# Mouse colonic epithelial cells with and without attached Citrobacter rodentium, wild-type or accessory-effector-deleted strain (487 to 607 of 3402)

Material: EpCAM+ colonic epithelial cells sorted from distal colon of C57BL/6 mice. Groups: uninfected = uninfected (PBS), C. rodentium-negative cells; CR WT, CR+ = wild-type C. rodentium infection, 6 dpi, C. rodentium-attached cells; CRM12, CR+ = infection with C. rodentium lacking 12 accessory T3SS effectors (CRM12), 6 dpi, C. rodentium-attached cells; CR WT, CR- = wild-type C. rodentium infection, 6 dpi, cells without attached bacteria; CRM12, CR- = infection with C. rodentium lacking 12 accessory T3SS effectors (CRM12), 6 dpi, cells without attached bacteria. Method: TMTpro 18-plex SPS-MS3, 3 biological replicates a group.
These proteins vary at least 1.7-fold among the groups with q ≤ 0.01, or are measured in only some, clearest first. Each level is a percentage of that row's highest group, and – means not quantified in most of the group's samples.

  Caspase-3 (Casp3) [P70677] from Mus musculus: uninfected = 100, CR WT, CR+ = 24, CRM12, CR+ = 25, CR WT, CR- = 40, CRM12, CR- = 43
  Metalloreductase STEAP4 (Steap4) [Q923B6] from Mus musculus: uninfected = 27, CR WT, CR+ = 100, CRM12, CR+ = 85, CR WT, CR- = 92, CRM12, CR- = 89
  Ribonuclease PH (rph) [D2TIV8] from Citrobacter rodentium: uninfected = –, CR WT, CR+ = 100, CRM12, CR+ = 23, CR WT, CR- = –, CRM12, CR- = –
  50S ribosomal protein L28 (rpmB) [D2TIW4] from Citrobacter rodentium: uninfected = –, CR WT, CR+ = 100, CRM12, CR+ = 26, CR WT, CR- = –, CRM12, CR- = –
  30S ribosomal protein S13 (rpsM) [D2TN89] from Citrobacter rodentium: uninfected = –, CR WT, CR+ = 100, CRM12, CR+ = 27, CR WT, CR- = –, CRM12, CR- = –
  Glycine dehydrogenase (decarboxylating) (gcvP) [D2TS13] from Citrobacter rodentium: uninfected = –, CR WT, CR+ = 100, CRM12, CR+ = 28, CR WT, CR- = –, CRM12, CR- = –
  Ribokinase (Rbks) [Q8R1Q9] from Mus musculus: uninfected = 100, CR WT, CR+ = 25, CRM12, CR+ = 24, CR WT, CR- = 36, CRM12, CR- = 42
  Neutral metalloproteinase (prt1) [D2TTD5] from Citrobacter rodentium: uninfected = –, CR WT, CR+ = 100, CRM12, CR+ = 23, CR WT, CR- = –, CRM12, CR- = –
  Phosphoribosylamine--glycine ligase (purD) [D2TTF3] from Citrobacter rodentium: uninfected = –, CR WT, CR+ = 100, CRM12, CR+ = 24, CR WT, CR- = –, CRM12, CR- = –
  30S ribosomal protein S7 (rpsG) [D2TMF9] from Citrobacter rodentium: uninfected = –, CR WT, CR+ = 100, CRM12, CR+ = 25, CR WT, CR- = –, CRM12, CR- = –
  acetolactate synthase (ilvN) [D2THZ8] from Citrobacter rodentium: uninfected = –, CR WT, CR+ = 100, CRM12, CR+ = 28, CR WT, CR- = –, CRM12, CR- = –
  tRNA_edit domain-containing protein (ROD_12661) [D2TUH7] from Citrobacter rodentium: uninfected = –, CR WT, CR+ = 100, CRM12, CR+ = 27, CR WT, CR- = –, CRM12, CR- = –
  UDP-N-acetylhexosamine pyrophosphorylase-like protein 1 (Uap1l1) [Q3TW96] from Mus musculus: uninfected = 100, CR WT, CR+ = 32, CRM12, CR+ = 27, CR WT, CR- = 38, CRM12, CR- = 38
  Trigger factor (tig) [D2TLR2] from Citrobacter rodentium: uninfected = –, CR WT, CR+ = 100, CRM12, CR+ = 27, CR WT, CR- = –, CRM12, CR- = –
  Putative short chain dehydrogenase (ROD_17331) [D2TL43] from Citrobacter rodentium: uninfected = –, CR WT, CR+ = 100, CRM12, CR+ = 24, CR WT, CR- = –, CRM12, CR- = –
  Peptidyl-prolyl cis-trans isomerase (ppiA) [D2TMC7] from Citrobacter rodentium: uninfected = –, CR WT, CR+ = 100, CRM12, CR+ = 24, CR WT, CR- = –, CRM12, CR- = –
  Dehydrogenase/reductase SDR family member 11 (Dhrs11) [Q3U0B3] from Mus musculus: uninfected = 100, CR WT, CR+ = 26, CRM12, CR+ = 26, CR WT, CR- = 29, CRM12, CR- = 36
  Valine--tRNA ligase (valS) [D2TNY5] from Citrobacter rodentium: uninfected = –, CR WT, CR+ = 100, CRM12, CR+ = 27, CR WT, CR- = –, CRM12, CR- = –
  30S ribosomal protein S6 (rpsF) [D2TN32] from Citrobacter rodentium: uninfected = –, CR WT, CR+ = 100, CRM12, CR+ = 24, CR WT, CR- = –, CRM12, CR- = –
  Putative signal transduction protein (ROD_18721) [D2TM50] from Citrobacter rodentium: uninfected = –, CR WT, CR+ = 100, CRM12, CR+ = 25, CR WT, CR- = –, CRM12, CR- = –
  RAB7A-interacting MON1-CCZ1 complex subunit 1 (Rimoc1) [Q8BR90] from Mus musculus: uninfected = 100, CR WT, CR+ = 27, CRM12, CR+ = 26, CR WT, CR- = 34, CRM12, CR- = 34
  Cysteine desulfurase IscS (iscS) [D2TTY6] from Citrobacter rodentium: uninfected = –, CR WT, CR+ = 100, CRM12, CR+ = 26, CR WT, CR- = –, CRM12, CR- = –
  Chaperone SurA (surA) [D2TGF8] from Citrobacter rodentium: uninfected = –, CR WT, CR+ = 100, CRM12, CR+ = 26, CR WT, CR- = –, CRM12, CR- = –
  T-cell-specific guanine nucleotide triphosphate-binding protein 2 (Tgtp2) [Q3T9E4] from Mus musculus: uninfected = 20, CR WT, CR+ = 100, CRM12, CR+ = 64, CR WT, CR- = 52, CRM12, CR- = 30
  WD repeat-containing protein 44 (Wdr44) [Q6NVE8] from Mus musculus: uninfected = 100, CR WT, CR+ = 28, CRM12, CR+ = 28, CR WT, CR- = 37, CRM12, CR- = 45
  Cell growth-regulating nucleolar protein (Lyar) [Q08288] from Mus musculus: uninfected = 28, CR WT, CR+ = 66, CRM12, CR+ = 65, CR WT, CR- = 100, CRM12, CR- = 94
  Malonyl CoA-acyl carrier protein transacylase (fabD) [D2TTS6] from Citrobacter rodentium: uninfected = –, CR WT, CR+ = 100, CRM12, CR+ = 22, CR WT, CR- = –, CRM12, CR- = –
  Protein KRI1 homolog (Kri1) [Q8VDQ9] from Mus musculus: uninfected = 30, CR WT, CR+ = 56, CRM12, CR+ = 63, CR WT, CR- = 100, CRM12, CR- = 87
  Ribose-5-phosphate isomerase A (rpiA) [D2TS02] from Citrobacter rodentium: uninfected = –, CR WT, CR+ = 100, CRM12, CR+ = 20, CR WT, CR- = –, CRM12, CR- = –
  Putative modulator of DNA gyrase (pmbA) [D2TN70] from Citrobacter rodentium: uninfected = –, CR WT, CR+ = 100, CRM12, CR+ = 26, CR WT, CR- = –, CRM12, CR- = –
  Low-density lipoprotein receptor (Ldlr) [P35951] from Mus musculus: uninfected = 30, CR WT, CR+ = 100, CRM12, CR+ = 83, CR WT, CR- = 79, CRM12, CR- = 77
  Beta sliding clamp (dnaN) [D2THW2] from Citrobacter rodentium: uninfected = –, CR WT, CR+ = 100, CRM12, CR+ = 26, CR WT, CR- = –, CRM12, CR- = –
  ISCro4 transposase (ROD_00481) [D2TGM5] from Citrobacter rodentium: uninfected = –, CR WT, CR+ = 100, CRM12, CR+ = 28, CR WT, CR- = –, CRM12, CR- = –
  Chaperone protein ClpB (clpB) [D2TU45] from Citrobacter rodentium: uninfected = –, CR WT, CR+ = 100, CRM12, CR+ = 26, CR WT, CR- = –, CRM12, CR- = –
  40S small subunit processome assembly factor 1 (Fsaf1) [Q8CIL4] from Mus musculus: uninfected = 27, CR WT, CR+ = 35, CRM12, CR+ = 40, CR WT, CR- = 100, CRM12, CR- = 83
  Ribonucleoside-diphosphate reductase (nrdE) [D2TLH5] from Citrobacter rodentium: uninfected = –, CR WT, CR+ = 100, CRM12, CR+ = 25, CR WT, CR- = –, CRM12, CR- = –
  Aminoacyl-histidine dipeptidase (pepD) [D2TJY6] from Citrobacter rodentium: uninfected = –, CR WT, CR+ = 100, CRM12, CR+ = 24, CR WT, CR- = –, CRM12, CR- = –
  Probable ATP-dependent RNA helicase DDX52 (Ddx52) [Q8K301] from Mus musculus: uninfected = 28, CR WT, CR+ = 50, CRM12, CR+ = 54, CR WT, CR- = 100, CRM12, CR- = 89
  CTP synthase (pyrG) [D2TKJ3] from Citrobacter rodentium: uninfected = –, CR WT, CR+ = 100, CRM12, CR+ = 26, CR WT, CR- = –, CRM12, CR- = –
  tRNA (guanine-N(7)-)-methyltransferase (trmB) [D2TSX8] from Citrobacter rodentium: uninfected = –, CR WT, CR+ = 100, CRM12, CR+ = 25, CR WT, CR- = –, CRM12, CR- = –
  UTP--glucose-1-phosphate uridylyltransferase (galU) [D2TL80] from Citrobacter rodentium: uninfected = –, CR WT, CR+ = 100, CRM12, CR+ = 25, CR WT, CR- = –, CRM12, CR- = –
  GSP_synth domain-containing protein (ROD_35841) [D2TRN4] from Citrobacter rodentium: uninfected = –, CR WT, CR+ = 100, CRM12, CR+ = 23, CR WT, CR- = –, CRM12, CR- = –
  ABC transport ATP-binding protein (Component of SufBCD complex) (sufC) [D2TGW8] from Citrobacter rodentium: uninfected = –, CR WT, CR+ = 100, CRM12, CR+ = 27, CR WT, CR- = –, CRM12, CR- = –
  Transcriptional regulator protein Pur-beta (Purb) [O35295] from Mus musculus: uninfected = 100, CR WT, CR+ = 31, CRM12, CR+ = 30, CR WT, CR- = 28, CRM12, CR- = 39
  30S ribosomal protein S16 (rps16) [D2TUN3] from Citrobacter rodentium: uninfected = –, CR WT, CR+ = 100, CRM12, CR+ = 24, CR WT, CR- = –, CRM12, CR- = –
  KHG/KDPG aldolase (eda) [D2TMT8] from Citrobacter rodentium: uninfected = –, CR WT, CR+ = 100, CRM12, CR+ = 29, CR WT, CR- = –, CRM12, CR- = –
  isochorismatase (entB) [D2TMN4] from Citrobacter rodentium: uninfected = –, CR WT, CR+ = 100, CRM12, CR+ = 26, CR WT, CR- = –, CRM12, CR- = –
  30S ribosomal protein S11 (rpsK) [D2TN90] from Citrobacter rodentium: uninfected = –, CR WT, CR+ = 100, CRM12, CR+ = 24, CR WT, CR- = –, CRM12, CR- = –
  50S ribosomal protein L1 (rplA) [D2TTH4] from Citrobacter rodentium: uninfected = –, CR WT, CR+ = 100, CRM12, CR+ = 26, CR WT, CR- = –, CRM12, CR- = –
  Histidinol-phosphate aminotransferase (hisC) [D2TQH6] from Citrobacter rodentium: uninfected = –, CR WT, CR+ = 100, CRM12, CR+ = 24, CR WT, CR- = –, CRM12, CR- = –
  Aldo-keto reductase family 1 member B1 (Akr1b1) [P45376] from Mus musculus: uninfected = 100, CR WT, CR+ = 30, CRM12, CR+ = 33, CR WT, CR- = 45, CRM12, CR- = 46
  Purine nucleoside phosphorylase DeoD-type (deoD) [D2TRZ3] from Citrobacter rodentium: uninfected = –, CR WT, CR+ = 100, CRM12, CR+ = 26, CR WT, CR- = –, CRM12, CR- = –
  UPF0312 protein ROD_11151 (ROD_11151) [D2TT62] from Citrobacter rodentium: uninfected = –, CR WT, CR+ = 100, CRM12, CR+ = 26, CR WT, CR- = –, CRM12, CR- = –
  Elongation factor G (fusA) [D2TMG0] from Citrobacter rodentium: uninfected = –, CR WT, CR+ = 100, CRM12, CR+ = 25, CR WT, CR- = –, CRM12, CR- = –
  Phosphoadenosine 5'-phosphosulfate reductase (cysH) [D2TKK2] from Citrobacter rodentium: uninfected = –, CR WT, CR+ = 100, CRM12, CR+ = 20, CR WT, CR- = –, CRM12, CR- = –
  Nucleolar complex protein 4 homolog (Noc4l) [Q8BHY2] from Mus musculus: uninfected = 27, CR WT, CR+ = 40, CRM12, CR+ = 46, CR WT, CR- = 100, CRM12, CR- = 72
  Leucine--tRNA ligase (leuS) [D2TNG7] from Citrobacter rodentium: uninfected = –, CR WT, CR+ = 100, CRM12, CR+ = 27, CR WT, CR- = –, CRM12, CR- = –
  U3 small nucleolar ribonucleoprotein protein IMP3 (Imp3) [Q921Y2] from Mus musculus: uninfected = 27, CR WT, CR+ = 45, CRM12, CR+ = 50, CR WT, CR- = 100, CRM12, CR- = 73
  Phospholipase B-like 1 (Plbd1) [Q8VCI0] from Mus musculus: uninfected = 100, CR WT, CR+ = 34, CRM12, CR+ = 54, CR WT, CR- = 32, CRM12, CR- = 47
  Thioredoxin-interacting protein (Txnip) [Q8BG60] from Mus musculus: uninfected = 100, CR WT, CR+ = 65, CRM12, CR+ = 48, CR WT, CR- = 35, CRM12, CR- = 30
  Adenylate kinase 4, mitochondrial (Ak4) [Q9WUR9] from Mus musculus: uninfected = 26, CR WT, CR+ = 100, CRM12, CR+ = 74, CR WT, CR- = 50, CRM12, CR- = 51
  Outer-membrane lipoprotein carrier protein (lolA) [D2TS23] from Citrobacter rodentium: uninfected = –, CR WT, CR+ = 100, CRM12, CR+ = 23, CR WT, CR- = –, CRM12, CR- = –
  Aminotransferase (tyrB) [D2TRT3] from Citrobacter rodentium: uninfected = –, CR WT, CR+ = 100, CRM12, CR+ = 27, CR WT, CR- = –, CRM12, CR- = –
  50S ribosomal protein L19 (rplS) [D2TUN0] from Citrobacter rodentium: uninfected = –, CR WT, CR+ = 100, CRM12, CR+ = 28, CR WT, CR- = –, CRM12, CR- = –
  50S ribosomal protein L24 (rplX) [D2TMJ4] from Citrobacter rodentium: uninfected = –, CR WT, CR+ = 100, CRM12, CR+ = 25, CR WT, CR- = –, CRM12, CR- = –
  Glutamine--fructose-6-phosphate aminotransferase [isomerizing] (glmS) [D2THA9] from Citrobacter rodentium: uninfected = –, CR WT, CR+ = 100, CRM12, CR+ = 27, CR WT, CR- = –, CRM12, CR- = –
  Rap guanine nucleotide exchange factor-like 1 (Rapgefl1) [Q68EF8] from Mus musculus: uninfected = 100, CR WT, CR+ = 27, CRM12, CR+ = 39, CR WT, CR- = 36, CRM12, CR- = 39
  Glutamine synthetase (glnA) [D2TUX1] from Citrobacter rodentium: uninfected = –, CR WT, CR+ = 100, CRM12, CR+ = 26, CR WT, CR- = –, CRM12, CR- = –
  50S ribosomal protein L3 (rplC) [D2TMI3] from Citrobacter rodentium: uninfected = –, CR WT, CR+ = 100, CRM12, CR+ = 25, CR WT, CR- = –, CRM12, CR- = –
  Putative 2Fe-2S iron-sulfur cluster binding protein (ROD_10091) [D2TS77] from Citrobacter rodentium: uninfected = –, CR WT, CR+ = 100, CRM12, CR+ = 32, CR WT, CR- = –, CRM12, CR- = –
  Ribosome maturation factor RimM (rimM) [D2TUN2] from Citrobacter rodentium: uninfected = –, CR WT, CR+ = 100, CRM12, CR+ = 23, CR WT, CR- = –, CRM12, CR- = –
  Ribosomal RNA processing protein 1 homolog A (Rrp1) [P56183] from Mus musculus: uninfected = 28, CR WT, CR+ = 51, CRM12, CR+ = 54, CR WT, CR- = 100, CRM12, CR- = 86
  T3SS component (ROD_30131) [D2TKH3] from Citrobacter rodentium: uninfected = –, CR WT, CR+ = 100, CRM12, CR+ = 27, CR WT, CR- = –, CRM12, CR- = –
  Cystathionine gamma-lyase (Cth) [Q8VCN5] from Mus musculus: uninfected = 100, CR WT, CR+ = 26, CRM12, CR+ = 26, CR WT, CR- = 32, CRM12, CR- = 36
  N-fatty-acyl-amino acid synthase/hydrolase PM20D1 (Pm20d1) [Q8C165] from Mus musculus: uninfected = 100, CR WT, CR+ = 27, CRM12, CR+ = 43, CR WT, CR- = 27, CRM12, CR- = 38
  Nucleolar complex protein 3 homolog (Noc3l) [Q8VI84] from Mus musculus: uninfected = 29, CR WT, CR+ = 48, CRM12, CR+ = 54, CR WT, CR- = 100, CRM12, CR- = 90
  Superoxide dismutase (sodA) [D2TU81] from Citrobacter rodentium: uninfected = –, CR WT, CR+ = 100, CRM12, CR+ = 23, CR WT, CR- = –, CRM12, CR- = –
  Rho-related GTP-binding protein RhoE (Rnd3) [P61588] from Mus musculus: uninfected = 100, CR WT, CR+ = 18, CRM12, CR+ = 33, CR WT, CR- = 31, CRM12, CR- = 47
  Myosin light chain kinase, smooth muscle (Mylk) [Q6PDN3] from Mus musculus: uninfected = 100, CR WT, CR+ = 78, CRM12, CR+ = 82, CR WT, CR- = 29, CRM12, CR- = 33
  Ferritin light chain 1 (Ftl1) [P29391] from Mus musculus: uninfected = 100, CR WT, CR+ = 22, CRM12, CR+ = 29, CR WT, CR- = 28, CRM12, CR- = 25
  Diaminopimelate decarboxylase (lysA) [D2TJI4] from Citrobacter rodentium: uninfected = –, CR WT, CR+ = 100, CRM12, CR+ = 27, CR WT, CR- = –, CRM12, CR- = –
  DNA-binding protein HU-beta (hupB) [D2TLR6] from Citrobacter rodentium: uninfected = –, CR WT, CR+ = 100, CRM12, CR+ = 27, CR WT, CR- = –, CRM12, CR- = –
  Periodic tryptophan protein 2 homolog (Pwp2) [Q8BU03] from Mus musculus: uninfected = 27, CR WT, CR+ = 45, CRM12, CR+ = 49, CR WT, CR- = 100, CRM12, CR- = 67
  50S ribosomal protein L22 (rplV) [D2TMI8] from Citrobacter rodentium: uninfected = –, CR WT, CR+ = 100, CRM12, CR+ = 26, CR WT, CR- = –, CRM12, CR- = –
  Prostatic acid phosphatase (Acp3) [Q8CE08] from Mus musculus: uninfected = 34, CR WT, CR+ = 63, CRM12, CR+ = 67, CR WT, CR- = 97, CRM12, CR- = 100
  Putative hydrolase (ROD_18361) [D2TM14] from Citrobacter rodentium: uninfected = –, CR WT, CR+ = 100, CRM12, CR+ = 24, CR WT, CR- = –, CRM12, CR- = –
  Ferrienterobactin TonB-dependent receptor (Enterobactin outer-membrane receptor) (fepA) [D2TMM4] from Citrobacter rodentium: uninfected = –, CR WT, CR+ = 100, CRM12, CR+ = 26, CR WT, CR- = –, CRM12, CR- = –
  Glutamate-1-semialdehyde 2,1-aminomutase (hemL) [D2TI42] from Citrobacter rodentium: uninfected = –, CR WT, CR+ = 100, CRM12, CR+ = 30, CR WT, CR- = –, CRM12, CR- = –
  Putrescine-binding periplasmic protein (potD) [D2TTX4] from Citrobacter rodentium: uninfected = –, CR WT, CR+ = 100, CRM12, CR+ = 25, CR WT, CR- = –, CRM12, CR- = –
  Putative exported protein (ROD_08211) [D2TQD2] from Citrobacter rodentium: uninfected = –, CR WT, CR+ = 100, CRM12, CR+ = 25, CR WT, CR- = –, CRM12, CR- = –
  Coagulation factor XII (F12) [Q80YC5] from Mus musculus: uninfected = 66, CR WT, CR+ = 100, CRM12, CR+ = 70, CR WT, CR- = 31, CRM12, CR- = 26
  High-affinity zinc uptake system protein ZnuA (znuA) [D2TMU6] from Citrobacter rodentium: uninfected = –, CR WT, CR+ = 100, CRM12, CR+ = 23, CR WT, CR- = –, CRM12, CR- = –
  CCAAT/enhancer-binding protein zeta (Cebpz) [P53569] from Mus musculus: uninfected = 27, CR WT, CR+ = 47, CRM12, CR+ = 50, CR WT, CR- = 100, CRM12, CR- = 81
  N-acetylglucosamine-specific PTS system EIICBA components (nagE) [D2TNI5] from Citrobacter rodentium: uninfected = –, CR WT, CR+ = 100, CRM12, CR+ = 22, CR WT, CR- = –, CRM12, CR- = –
  Small subunit processome component 20 homolog (Utp20) [Q5XG71] from Mus musculus: uninfected = 29, CR WT, CR+ = 40, CRM12, CR+ = 45, CR WT, CR- = 100, CRM12, CR- = 73
  Arylamine N-acetyltransferase 2 (Nat2) [P50295] from Mus musculus: uninfected = 100, CR WT, CR+ = 26, CRM12, CR+ = 26, CR WT, CR- = 49, CRM12, CR- = 48
  1-phosphatidylinositol 4,5-bisphosphate phosphodiesterase delta-1 (Plcd1) [Q8R3B1] from Mus musculus: uninfected = 100, CR WT, CR+ = 33, CRM12, CR+ = 36, CR WT, CR- = 32, CRM12, CR- = 45
  Caveolin-1 (Cav1) [P49817] from Mus musculus: uninfected = 80, CR WT, CR+ = 73, CRM12, CR+ = 100, CR WT, CR- = 22, CRM12, CR- = 30
  Superoxide dismutase [Cu-Zn] (Sod1) [P08228] from Mus musculus: uninfected = 100, CR WT, CR+ = 29, CRM12, CR+ = 35, CR WT, CR- = 32, CRM12, CR- = 47
  2-dehydro-3-deoxyphosphooctonate aldolase (kdsA) [D2TLA4] from Citrobacter rodentium: uninfected = –, CR WT, CR+ = 100, CRM12, CR+ = 27, CR WT, CR- = –, CRM12, CR- = –
  30S ribosomal protein S3 (rpsC) [D2TMI9] from Citrobacter rodentium: uninfected = –, CR WT, CR+ = 100, CRM12, CR+ = 26, CR WT, CR- = –, CRM12, CR- = –
  Aspartate-semialdehyde dehydrogenase (asd) [D2TLK7] from Citrobacter rodentium: uninfected = –, CR WT, CR+ = 100, CRM12, CR+ = 24, CR WT, CR- = –, CRM12, CR- = –
  Putative exported protein (ROD_47901) [D2TR03] from Citrobacter rodentium: uninfected = –, CR WT, CR+ = 100, CRM12, CR+ = 26, CR WT, CR- = –, CRM12, CR- = –
  Stationary-phase-induced ribosome-associated protein (sra) [D2TJA5] from Citrobacter rodentium: uninfected = –, CR WT, CR+ = 100, CRM12, CR+ = 22, CR WT, CR- = –, CRM12, CR- = –
  Putative CoA-binding protein (ROD_10271) [D2TS95] from Citrobacter rodentium: uninfected = –, CR WT, CR+ = 100, CRM12, CR+ = 22, CR WT, CR- = –, CRM12, CR- = –
  DNA-binding protein HU-alpha (hupA) [D2TTF8] from Citrobacter rodentium: uninfected = –, CR WT, CR+ = 100, CRM12, CR+ = 27, CR WT, CR- = –, CRM12, CR- = –
  Pleckstrin homology domain-containing family F member 2 (Plekhf2) [Q91WB4] from Mus musculus: uninfected = 100, CR WT, CR+ = 37, CRM12, CR+ = 29, CR WT, CR- = 30, CRM12, CR- = 36
  Acyl-CoA 6-desaturase (Fads2) [Q9Z0R9] from Mus musculus: uninfected = 27, CR WT, CR+ = 47, CRM12, CR+ = 52, CR WT, CR- = 100, CRM12, CR- = 76
  30S ribosomal protein S10 (rpsJ) [D2TMI2] from Citrobacter rodentium: uninfected = –, CR WT, CR+ = 100, CRM12, CR+ = 27, CR WT, CR- = –, CRM12, CR- = –
  NADH-quinone oxidoreductase subunit E (nuoE) [D2TH24] from Citrobacter rodentium: uninfected = –, CR WT, CR+ = 100, CRM12, CR+ = 25, CR WT, CR- = –, CRM12, CR- = –
  ATP-dependent 6-phosphofructokinase, liver type (Pfkl) [P12382] from Mus musculus: uninfected = 100, CR WT, CR+ = 33, CRM12, CR+ = 35, CR WT, CR- = 30, CRM12, CR- = 31
  Ketol-acid reductoisomerase (NADP(+)) (ilvC) [D2TH72] from Citrobacter rodentium: uninfected = –, CR WT, CR+ = 100, CRM12, CR+ = 27, CR WT, CR- = –, CRM12, CR- = –
  ATP phosphoribosyltransferase (hisG) [D2TQH4] from Citrobacter rodentium: uninfected = –, CR WT, CR+ = 100, CRM12, CR+ = 30, CR WT, CR- = –, CRM12, CR- = –
  Phosphoribosylaminoimidazole-succinocarboxamide synthase (purC) [D2TTB1] from Citrobacter rodentium: uninfected = –, CR WT, CR+ = 100, CRM12, CR+ = 26, CR WT, CR- = –, CRM12, CR- = –
  Serine/threonine-protein kinase PLK1 (Plk1) [Q07832] from Mus musculus: uninfected = 26, CR WT, CR+ = 56, CRM12, CR+ = 53, CR WT, CR- = 100, CRM12, CR- = 77
  Isoleucine--tRNA ligase (ileS) [D2TGK1] from Citrobacter rodentium: uninfected = –, CR WT, CR+ = 100, CRM12, CR+ = 25, CR WT, CR- = –, CRM12, CR- = –
  Coiled-coil domain-containing protein 86 (Ccdc86) [Q9JJ89] from Mus musculus: uninfected = 29, CR WT, CR+ = 46, CRM12, CR+ = 48, CR WT, CR- = 100, CRM12, CR- = 78
  WD repeat-containing protein 1 (Wdr1) [O88342] from Mus musculus: uninfected = 100, CR WT, CR+ = 27, CRM12, CR+ = 31, CR WT, CR- = 47, CRM12, CR- = 49
  Putative aminotransferase (ROD_27941) [D2THV4] from Citrobacter rodentium: uninfected = –, CR WT, CR+ = 100, CRM12, CR+ = 25, CR WT, CR- = –, CRM12, CR- = –
  Acetyl-coenzyme A carboxylase carboxyl transferase subunit beta (accD) [D2THP0] from Citrobacter rodentium: uninfected = –, CR WT, CR+ = 100, CRM12, CR+ = 27, CR WT, CR- = –, CRM12, CR- = –
  Putative glycosyl hydrolase (ROD_41161) [D2TIQ5] from Citrobacter rodentium: uninfected = –, CR WT, CR+ = 100, CRM12, CR+ = 29, CR WT, CR- = –, CRM12, CR- = –